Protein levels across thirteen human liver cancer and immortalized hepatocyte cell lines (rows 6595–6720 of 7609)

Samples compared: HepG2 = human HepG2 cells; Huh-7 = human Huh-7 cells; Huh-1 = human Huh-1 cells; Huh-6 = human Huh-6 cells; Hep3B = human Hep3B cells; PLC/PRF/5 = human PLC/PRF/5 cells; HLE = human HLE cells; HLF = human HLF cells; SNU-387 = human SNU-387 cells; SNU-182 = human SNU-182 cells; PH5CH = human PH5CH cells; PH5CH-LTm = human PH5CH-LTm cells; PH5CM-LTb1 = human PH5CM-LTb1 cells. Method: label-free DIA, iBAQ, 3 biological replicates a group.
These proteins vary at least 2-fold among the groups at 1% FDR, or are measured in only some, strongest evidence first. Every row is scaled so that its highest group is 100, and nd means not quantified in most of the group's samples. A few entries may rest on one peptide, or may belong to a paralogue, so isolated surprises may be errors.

| gene name | accession | description | HepG2 | Huh-7 | Huh-1 | Huh-6 | Hep3B | PLC/PRF/5 | HLE | HLF | SNU-387 | SNU-182 | PH5CH | PH5CH-LTm | PH5CM-LTb1 |
| --- | --- | --- | --- | --- | --- | --- | --- | --- | --- | --- | --- | --- | --- | --- | --- |
| GAR1 | Q9NY12 | H/ACA ribonucleoprotein complex subunit 1 | 100 | 56 | 93 | 74 | 86 | 60 | 74 | 62 | 76 | 47 | 71 | 63 | 63 |
| SP4 | Q02446 | Transcription factor Sp4 | 32 | 51 | 25 | 26 | 59 | 27 | 37 | 31 | 51 | 46 | 61 | 75 | 100 |
| INTS3 | Q68E01 | Integrator complex subunit 3 | 53 | 59 | 100 | 70 | 94 | 65 | 70 | 83 | 35 | 52 | 74 | 51 | 46 |
| GPRIN1 | Q7Z2K8 | G protein-regulated inducer of neurite outgrowth 1 | 18 | 27 | 38 | 22 | 46 | 30 | 100 | 61 | 38 | 21 | 64 | 32 | 24 |
| PTPN23 | Q9H3S7 | Tyrosine-protein phosphatase non-receptor type 23 | 69 | 86 | 72 | 100 | 80 | 65 | 74 | 66 | 82 | 89 | 51 | 49 | 50 |
| CMTM3 | Q96MX0 | CKLF-like MARVEL transmembrane domain-containing protein 3 | 100 | 38 | nd | nd | 45 | nd | nd | 24 | 51 | 24 | nd | nd | 23 |
| PPP1R8 | Q12972 | Nuclear inhibitor of protein phosphatase 1 | 88 | 81 | 56 | 100 | 71 | 57 | 56 | 71 | 68 | 80 | 55 | 42 | 42 |
| RPS6KA5 | O75582 | Ribosomal protein S6 kinase alpha-5 | 23 | 32 | 22 | 31 | 66 | 38 | 49 | 55 | 43 | 48 | 86 | 100 | 88 |
| YEATS4 | O95619 | YEATS domain-containing protein 4 | 80 | 100 | 82 | 90 | 87 | 37 | 67 | 71 | 44 | 62 | 79 | 98 | 80 |
| CPTP | Q5TA50 | Ceramide-1-phosphate transfer protein | 16 | 18 | 32 | 100 | 52 | 49 | 68 | 66 | 64 | 24 | 68 | 53 | 24 |
| VPS11 | Q9H270 | Vacuolar protein sorting-associated protein 11 homolog | 64 | 38 | 52 | 55 | 56 | 78 | 55 | 57 | 54 | 100 | 44 | 49 | 50 |
| MERTK | Q12866 | Tyrosine-protein kinase Mer | 100 | 22 | 28 | 49 | nd | 17 | 74 | 80 | 53 | 67 | 74 | 64 | 56 |
| TYW1 | Q9NV66 | S-adenosyl-L-methionine-dependent tRNA 4-demethylwyosine synthase TYW1 | 64 | 28 | 52 | 36 | 19 | 100 | 27 | 28 | 13 | 33 | 55 | 19 | 20 |
| MED20 | Q9H944 | Mediator of RNA polymerase II transcription subunit 20 | 76 | 58 | 68 | 100 | 67 | 52 | 86 | 87 | 40 | 61 | 63 | 82 | 75 |
| SGCE | O43556 | Epsilon-sarcoglycan | nd | 85 | nd | nd | nd | 64 | nd | 31 | 100 | nd | nd | nd | nd |
| TRIM5 | Q9C035 | Tripartite motif-containing protein 5 | 46 | 57 | 51 | 60 | 70 | 46 | 100 | 74 | 28 | 53 | 32 | 38 | 37 |
| EPB41L3 | Q9Y2J2 | Band 4.1-like protein 3 | 51 | 87 | 45 | 28 | 77 | 80 | 34 | 85 | 100 | 81 | 27 | 33 | 27 |
| FST | P19883 | Follistatin | nd | 100 | nd | nd | nd | 100 | 13 | nd | nd | 28 | nd | nd | nd |
| ZFYVE27 | Q5T4F4 | Protrudin | 47 | 21 | 60 | 78 | 83 | 100 | 70 | 68 | 94 | 91 | 47 | 25 | 49 |
| BRAP | Q7Z569 | BRCA1-associated protein | 35 | 54 | 56 | 76 | 51 | 64 | 58 | 63 | 37 | 33 | 61 | 100 | 81 |
| SRSF4 | Q08170 | Serine/arginine-rich splicing factor 4 | 100 | 73 | 77 | 98 | 50 | 69 | 48 | 67 | 77 | 92 | 48 | 40 | 44 |
| METTL5 | Q9NRN9 | rRNA N(6)-adenosine-methyltransferase METTL5 | 59 | 65 | 82 | 100 | 70 | 67 | 69 | 57 | 22 | 62 | 57 | 60 | 72 |
| NUDT4B | A0A024RBG1 | Diphosphoinositol polyphosphate phosphohydrolase NUDT4B | 41 | 20 | 34 | 100 | 67 | 42 | nd | nd | nd | nd | nd | nd | nd |
| ZCCHC17 | Q9NP64 | Zinc finger CCHC domain-containing protein 17 | 38 | 40 | 59 | 100 | 26 | 40 | 66 | 51 | nd | 31 | 26 | 13 | 9 |
| HLA-E | P13747 | HLA class I histocompatibility antigen, alpha chain E | nd | nd | nd | nd | nd | 40 | 55 | 51 | 100 | 19 | 77 | 90 | 84 |
| CBLC | Q9ULV8 | E3 ubiquitin-protein ligase CBL-C | nd | nd | 24 | 53 | 100 | nd | nd | nd | nd | nd | nd | nd | nd |
| GSS | P48637 | Glutathione synthetase | 95 | 85 | 72 | 56 | 59 | 100 | 50 | 69 | 55 | 50 | 55 | 49 | 51 |
| AKT2 | P31751 | RAC-beta serine/threonine-protein kinase | 50 | 73 | 83 | 47 | 83 | 69 | 84 | 100 | 69 | 80 | 60 | 44 | 35 |
| DIS3L | Q8TF46 | DIS3-like exonuclease 1 | 61 | 72 | 49 | 49 | 94 | 70 | 53 | 76 | 48 | 15 | 57 | 76 | 100 |
| SRPK2 | P78362 | SRSF protein kinase 2 | 45 | 68 | 64 | 59 | 54 | 100 | 44 | 43 | 32 | 54 | 69 | 56 | 48 |
| POLR1D | P0DPB6 | DNA-directed RNA polymerases I and III subunit RPAC2 | 51 | 34 | 38 | 38 | 53 | 36 | 85 | 51 | 50 | 34 | 69 | 100 | 93 |
| S100A3 | P33764 | Protein S100-A3 | nd | nd | nd | nd | nd | nd | nd | nd | 100 | nd | nd | nd | 13 |
| DENND10 | Q8TCE6 | DENN domain-containing protein 10 | 60 | 44 | 100 | 98 | 39 | 91 | 48 | 55 | 79 | 64 | 59 | 52 | 50 |
| ORC1 | Q13415 | Origin recognition complex subunit 1 | 26 | 18 | 71 | 32 | 12 | 35 | 85 | 54 | 31 | 14 | 35 | 100 | 43 |
| KARS1 | Q15046 | Lysine--tRNA ligase | 92 | 86 | 100 | 50 | 45 | 58 | 52 | 80 | 44 | 61 | 62 | 70 | 75 |
| TIPRL | O75663 | TIP41-like protein | 35 | 52 | 100 | 64 | 88 | 89 | 58 | 85 | 71 | 52 | 65 | 61 | 62 |
| MOXD1 | Q6UVY6 | DBH-like monooxygenase protein 1 | nd | nd | nd | nd | 52 | nd | 77 | nd | 56 | 100 | 14 | nd | nd |
| VPS4B | O75351 | Vacuolar protein sorting-associated protein 4B | 77 | 75 | 49 | 74 | 64 | 62 | 68 | 74 | 100 | 86 | 86 | 85 | 74 |
| ADCY3 | O60266 | Adenylate cyclase type 3 | nd | nd | nd | 100 | nd | 17 | nd | 15 | nd | 59 | 15 | nd | nd |
| NAA80 | Q93015 | N-alpha-acetyltransferase 80 | 36 | 83 | 93 | 71 | 33 | 100 | 100 | 99 | 49 | nd | 38 | nd | nd |
| GLO1 | Q04760 | Lactoylglutathione lyase | 58 | 69 | 46 | 41 | 49 | 87 | 90 | 65 | 100 | 95 | 72 | 83 | 74 |
| TMEM184A | Q6ZMB5 | Transmembrane protein 184A | 19 | 21 | 53 | 16 | 100 | nd | nd | nd | nd | nd | 24 | nd | 12 |
| EOGT | Q5NDL2 | EGF domain-specific O-linked N-acetylglucosamine transferase | 54 | 63 | 67 | 47 | 50 | 76 | 69 | 100 | 85 | 45 | 15 | 14 | 28 |
| HMGN2 | P05204 | Non-histone chromosomal protein HMG-17 | 13 | 100 | 17 | 41 | 14 | 22 | 67 | 78 | 47 | 54 | 88 | 50 | 57 |
| MIB1 | Q86YT6 | E3 ubiquitin-protein ligase MIB1 | 31 | 45 | 32 | 49 | 40 | 49 | 59 | 82 | 100 | 27 | 58 | 30 | 53 |
| GRPEL1 | Q9HAV7 | GrpE protein homolog 1, mitochondrial | 75 | 88 | 74 | 61 | 78 | 59 | 86 | 84 | 38 | 47 | 100 | 85 | 87 |
| CPSF3 | Q9UKF6 | Cleavage and polyadenylation specificity factor subunit 3 | 73 | 59 | 52 | 47 | 75 | 60 | 95 | 100 | 72 | 82 | 82 | 96 | 85 |
| RSBN1 | Q5VWQ0 | Lysine-specific demethylase 9 | 62 | 74 | 32 | 57 | 47 | 45 | 61 | 45 | 80 | 50 | 65 | 100 | 72 |
| DMAC1 | Q96GE9 | Distal membrane-arm assembly complex protein 1 | 70 | 25 | 34 | 100 | 59 | 39 | 60 | 57 | 43 | 76 | 10 | 34 | 36 |
| MEF2C | Q06413 | Myocyte-specific enhancer factor 2C | nd | 100 | 40 | nd | 76 | nd | 28 | 25 | 61 | 64 | 40 | nd | nd |
| FAIM | Q9NVQ4 | Fas apoptotic inhibitory molecule 1 | 58 | 59 | 48 | 100 | 35 | 69 | nd | 39 | nd | 90 | 67 | 39 | 38 |
| BMI1 | P35226 | Polycomb complex protein BMI-1 | 41 | 29 | 54 | 45 | 52 | 45 | 66 | 100 | 25 | 23 | 39 | 45 | 39 |
| PRMT1 | Q99873 | Protein arginine N-methyltransferase 1 | 71 | 94 | 73 | 44 | 93 | 77 | 74 | 100 | 41 | 80 | 62 | 56 | 54 |
| ATG14 | Q6ZNE5 | Beclin 1-associated autophagy-related key regulator | 41 | 78 | 74 | 90 | 37 | 68 | 40 | 27 | 18 | 100 | 65 | 25 | 74 |
| PFDN2 | Q9UHV9 | Prefoldin subunit 2 | 38 | 50 | 68 | 46 | 43 | 51 | 100 | 81 | 88 | 50 | 82 | 56 | 57 |
| DICER1 | Q9UPY3 | Endoribonuclease Dicer | 92 | 33 | 30 | 26 | 57 | 51 | 27 | 33 | 100 | 81 | 23 | 10 | 16 |
| TRAPPC2L | Q9UL33 | Trafficking protein particle complex subunit 2-like protein | 94 | 51 | 84 | 69 | 42 | 62 | 65 | 95 | 53 | 81 | 99 | 90 | 100 |
| GJC1 | P36383 | Gap junction gamma-1 protein | nd | nd | nd | nd | 25 | nd | 100 | 92 | nd | nd | 25 | 42 | nd |
| NSUN3 | Q9H649 | tRNA (cytosine(34)-C(5))-methyltransferase, mitochondrial | 100 | nd | 73 | nd | 11 | nd | nd | nd | nd | nd | nd | nd | nd |
| ARHGAP39 | Q9C0H5 | Rho GTPase-activating protein 39 | 11 | 35 | nd | nd | 14 | nd | 57 | 25 | nd | 52 | 100 | 86 | 93 |
| SLC6A14 | Q9UN76 | Sodium- and chloride-dependent neutral and basic amino acid transporter B(0+) | 11 | 18 | nd | nd | 100 | nd | nd | nd | nd | nd | nd | nd | nd |
| EXOC5 | O00471 | Exocyst complex component 5 | 66 | 78 | 88 | 48 | 72 | 83 | 64 | 66 | 100 | 94 | 69 | 56 | 46 |
| UBE2D2 | P62837 | Ubiquitin-conjugating enzyme E2 D2 | 52 | 38 | 63 | 76 | 64 | 54 | 72 | 70 | 54 | 56 | 75 | 82 | 100 |
| CSNK1D | P48730 | Casein kinase I isoform delta | 69 | 85 | 62 | 77 | 100 | 73 | 44 | 49 | 22 | 66 | 47 | 39 | 47 |
| OXA1L | Q15070 | Mitochondrial inner membrane protein OXA1L | 100 | 43 | 85 | 68 | 93 | 48 | 68 | 46 | 24 | 39 | 58 | 53 | 46 |
| MRGBP | Q9NV56 | MRG/MORF4L-binding protein | 61 | 59 | 100 | 65 | 42 | 39 | 67 | 71 | 37 | 32 | 84 | 86 | 78 |
| RNF25 | Q96BH1 | E3 ubiquitin-protein ligase RNF25 | 41 | 52 | 42 | 44 | 53 | 33 | 56 | 100 | 52 | 54 | 75 | 73 | 83 |
| IFIT1 | P09914 | Antiviral innate immune response effector IFIT1 | 41 | nd | 34 | 34 | 40 | 47 | 24 | 51 | 100 | 14 | 51 | 31 | 26 |
| NKAPD1 | Q6ZUT1 | Uncharacterized protein NKAPD1 | 86 | 76 | 82 | 68 | 73 | 70 | 100 | 76 | 15 | 63 | 80 | 48 | 36 |
| BABAM2 | Q9NXR7 | BRISC and BRCA1-A complex member 2 | 77 | 55 | 63 | 90 | 46 | 82 | 79 | 76 | 100 | 88 | 70 | 78 | 81 |
| ANKHD1 | Q8IWZ3 | Ankyrin repeat and KH domain-containing protein 1 | 79 | 50 | 100 | 44 | 57 | 41 | 85 | 99 | 69 | 89 | 66 | 86 | 90 |
| DHX9 | Q08211 | ATP-dependent RNA helicase A | 74 | 64 | 81 | 66 | 100 | 70 | 52 | 67 | 48 | 63 | 83 | 90 | 86 |
| NCL | P19338 | Nucleolin | 100 | 56 | 44 | 68 | 59 | 45 | 47 | 76 | 48 | 54 | 62 | 92 | 92 |
| DENND4C | Q5VZ89 | DENN domain-containing protein 4C | 71 | 70 | 38 | 84 | 58 | 58 | 87 | 82 | 100 | 62 | 60 | 45 | 53 |
| UBL7 | Q96S82 | Ubiquitin-like protein 7 | 21 | 100 | 37 | 32 | 63 | 41 | 97 | 58 | 92 | 98 | 86 | 89 | 48 |
| SYMPK | Q92797 | Symplekin | 100 | 80 | 68 | 55 | 97 | 87 | 66 | 81 | 43 | 86 | 72 | 82 | 75 |
| ST13 | P50502 | Hsc70-interacting protein | 59 | 79 | 42 | 75 | 100 | 49 | 54 | 33 | 75 | 44 | 68 | 85 | 70 |
| RSRC2 | Q7L4I2 | Arginine/serine-rich coiled-coil protein 2 | 72 | 100 | 45 | 75 | 81 | 54 | 65 | 84 | 46 | 56 | 90 | 80 | 79 |
| LTV1 | Q96GA3 | Protein LTV1 homolog | 80 | 59 | 66 | 58 | 31 | 63 | 72 | 100 | 39 | 65 | 53 | 45 | 45 |
| MOB1A | Q9H8S9 | MOB kinase activator 1A | 43 | 57 | 54 | 51 | 46 | 44 | 63 | 54 | 100 | 79 | 71 | 86 | 87 |
| TNRC18 | O15417 | Trinucleotide repeat-containing gene 18 protein | 33 | 62 | 95 | 100 | 35 | 38 | 17 | 16 | nd | nd | 43 | 22 | 20 |
| AGFG1 | P52594 | Arf-GAP domain and FG repeat-containing protein 1 | 87 | 81 | 61 | 88 | 82 | 58 | 49 | 71 | 89 | 59 | 68 | 86 | 100 |
| RPTOR | Q8N122 | Regulatory-associated protein of mTOR | 100 | 50 | 34 | 29 | 40 | 39 | 51 | 53 | 35 | 55 | 64 | 24 | 20 |
| SLC35C2 | Q9NQQ7 | Solute carrier family 35 member C2 | 59 | 66 | 40 | 100 | nd | 87 | 19 | 30 | 75 | 56 | 41 | nd | nd |
| NDUFAF1 | Q9Y375 | Complex I intermediate-associated protein 30, mitochondrial | 91 | 74 | 99 | 74 | 100 | 79 | 44 | 56 | 34 | 97 | 92 | 60 | 69 |
| MEX3C | Q5U5Q3 | RNA-binding E3 ubiquitin-protein ligase MEX3C | 64 | 66 | 19 | 36 | 63 | nd | 89 | 88 | 52 | 55 | 50 | 100 | 82 |
| EXTL2 | Q9UBQ6 | Exostosin-like 2 | 77 | 100 | 54 | 49 | 57 | 17 | 26 | 59 | 48 | 26 | 49 | 57 | 60 |
| TECR | Q9NZ01 | Very-long-chain enoyl-CoA reductase | 100 | 96 | 47 | 42 | 85 | 95 | 26 | 38 | 91 | 49 | 49 | 27 | 61 |
| GET3 | O43681 | ATPase GET3 | 50 | 58 | 59 | 51 | 75 | 94 | 98 | 79 | 78 | 90 | 73 | 91 | 100 |
| RPP14 | O95059 | Ribonuclease P protein subunit p14 | 40 | 23 | 91 | 57 | 34 | 35 | 70 | 29 | 35 | 35 | 51 | 72 | 100 |
| RAB28 | P51157 | Ras-related protein Rab-28 | 25 | 66 | 41 | 22 | 57 | 73 | 64 | 85 | 57 | 45 | 46 | 97 | 100 |
| TIMM9 | Q9Y5J7 | Mitochondrial import inner membrane translocase subunit Tim9 | 38 | 47 | 44 | 29 | 63 | 31 | 46 | 25 | 66 | 45 | 78 | 93 | 100 |
| CEP192 | Q8TEP8 | Centrosomal protein of 192 kDa | 40 | 100 | 54 | 41 | 49 | 49 | 88 | 91 | 60 | 80 | 47 | 55 | 62 |
| DNAI4 | Q5VTH9 | Dynein axonemal intermediate chain 4 | 100 | 34 | 37 | 53 | 92 | 47 | nd | 42 | nd | 54 | 47 | 23 | 43 |
| EXT1 | Q16394 | Exostosin-1 | 19 | 84 | 45 | 29 | 84 | 36 | 58 | 52 | 51 | 69 | 100 | 44 | 52 |
| OTULIN | Q96BN8 | Ubiquitin thioesterase otulin | 43 | 55 | 78 | 62 | 92 | 100 | 34 | 37 | 62 | 75 | 93 | 67 | 63 |
| UFSP2 | Q9NUQ7 | Ufm1-specific protease 2 | 99 | 48 | 93 | 76 | 74 | 100 | 74 | 74 | 65 | 37 | 68 | 71 | 68 |
| MINDY4 | Q4G0A6 | Probable ubiquitin carboxyl-terminal hydrolase MINDY-4 | 22 | nd | nd | 46 | nd | 100 | 25 | nd | nd | nd | 10 | 26 | nd |
| AASS | Q9UDR5 | Alpha-aminoadipic semialdehyde synthase, mitochondrial | 100 | 35 | 13 | 57 | 38 | 41 | 18 | 28 | 47 | 69 | 72 | 39 | 44 |
| SOS1 | Q07889 | Son of sevenless homolog 1 | 100 | 41 | 58 | 66 | 60 | 83 | 56 | 62 | 79 | 93 | 58 | 81 | 96 |
| SSX2IP | Q9Y2D8 | Afadin- and alpha-actinin-binding protein | 37 | 23 | 100 | 32 | 23 | 52 | 67 | 57 | 32 | 16 | 16 | 10 | 26 |
| SMPD4 | Q9NXE4 | Sphingomyelin phosphodiesterase 4 | 100 | 81 | 56 | 84 | 79 | 66 | 51 | 47 | 55 | 76 | 62 | 49 | 52 |
| POLG2 | Q9UHN1 | DNA polymerase subunit gamma-2 | 87 | nd | 57 | 40 | 48 | 59 | 46 | 51 | nd | 57 | 50 | 94 | 100 |
| SDCBP2 | Q9H190 | Syntenin-2 | 24 | 31 | 92 | 100 | 76 | 73 | 33 | 24 | 25 | 26 | 43 | 46 | 59 |
| PSAP | P07602 | Prosaposin | 33 | 81 | 43 | 70 | 27 | 90 | 100 | 78 | 62 | 43 | 50 | 33 | 37 |
| KLHL11 | Q9NVR0 | Kelch-like protein 11 | 24 | 25 | 30 | 32 | 17 | 27 | 91 | 100 | 41 | 55 | 48 | 39 | 71 |
| NCBP1 | Q09161 | Nuclear cap-binding protein subunit 1 | 71 | 50 | 82 | 95 | 70 | 63 | 49 | 48 | 100 | 65 | 60 | 75 | 75 |
| FZD2 | Q14332 | Frizzled-2 | nd | nd | nd | nd | nd | nd | 60 | 100 | nd | 36 | 77 | 91 | 83 |
| DHX38 | Q92620 | Pre-mRNA-splicing factor ATP-dependent RNA helicase PRP16 | 100 | 78 | 68 | 52 | 48 | 49 | 43 | 76 | 28 | 40 | 65 | 62 | 59 |
| RBM41 | Q96IZ5 | RNA-binding protein 41 | 100 | 26 | 41 | 57 | 28 | 50 | 56 | 57 | 26 | 31 | 41 | 24 | 29 |
| ABLIM2 | Q6H8Q1 | Actin-binding LIM protein 2 | nd | 21 | nd | nd | 100 | 12 | nd | nd | nd | nd | nd | nd | nd |
| LIME1 | Q9H400 | Lck-interacting transmembrane adapter 1 | 100 | nd | nd | nd | 16 | nd | nd | nd | nd | nd | nd | nd | nd |
| MEAF6 | Q9HAF1 | Chromatin modification-related protein MEAF6 | 54 | 56 | 65 | 61 | 58 | 35 | 48 | 52 | 56 | 52 | 92 | 100 | 94 |
| VPS13A | Q96RL7 | Intermembrane lipid transfer protein VPS13A | 62 | 100 | 59 | 53 | 46 | 65 | 36 | 43 | 87 | 54 | 64 | 49 | 79 |
| GLT8D1 | Q68CQ7 | Glycosyltransferase 8 domain-containing protein 1 | 100 | 53 | 51 | 31 | 51 | 45 | 62 | 29 | 85 | 77 | 72 | 46 | 75 |
| TTC12 | Q9H892 | Tetratricopeptide repeat protein 12 | 40 | 44 | 31 | 100 | 24 | 35 | 55 | 55 | 53 | 30 | 25 | 26 | 29 |
| TAF15 | Q92804 | TATA-binding protein-associated factor 2N | 74 | 58 | 100 | 94 | 99 | 70 | 86 | 84 | 36 | 52 | 45 | 34 | 31 |
| SPINK1 | P00995 | Serine protease inhibitor Kazal-type 1 | nd | 100 | 25 | 55 | nd | nd | nd | nd | nd | nd | nd | nd | nd |
| EDF1 | O60869 | Endothelial differentiation-related factor 1 | 61 | 100 | 88 | 96 | 75 | 60 | 61 | 54 | 53 | 66 | 78 | 43 | 38 |
| KIF9 | Q9HAQ2 | Kinesin-like protein KIF9 | nd | 13 | nd | nd | nd | 100 | nd | nd | nd | nd | nd | nd | nd |
| MYO5C | Q9NQX4 | Unconventional myosin-Vc | 50 | 26 | 42 | 48 | 100 | 62 | 20 | 17 | 64 | 28 | 56 | 17 | 17 |
| VMA22 | Q96NT0 | Vacuolar ATPase assembly protein VMA22 | 44 | 26 | 46 | 55 | 45 | 97 | 75 | 41 | 52 | 100 | 60 | 47 | 24 |
| GABARAP | O95166 | Gamma-aminobutyric acid receptor-associated protein | 46 | 100 | 32 | 40 | 58 | 43 | 38 | 49 | 45 | 52 | 40 | 16 | nd |
| ZBTB2 | Q8N680 | Zinc finger and BTB domain-containing protein 2 | 60 | 58 | 78 | 22 | 100 | 21 | 78 | 60 | 29 | 35 | 51 | 26 | 34 |
| B3GNTL1 | Q67FW5 | Queuosine-tRNA galactosyltransferase | 54 | 78 | nd | nd | nd | 27 | 39 | 31 | nd | 100 | nd | nd | 57 |
| CCAR1 | Q8IX12 | Cell division cycle and apoptosis regulator protein 1 | 86 | 67 | 100 | 70 | 74 | 73 | 55 | 34 | 51 | 55 | 66 | 82 | 79 |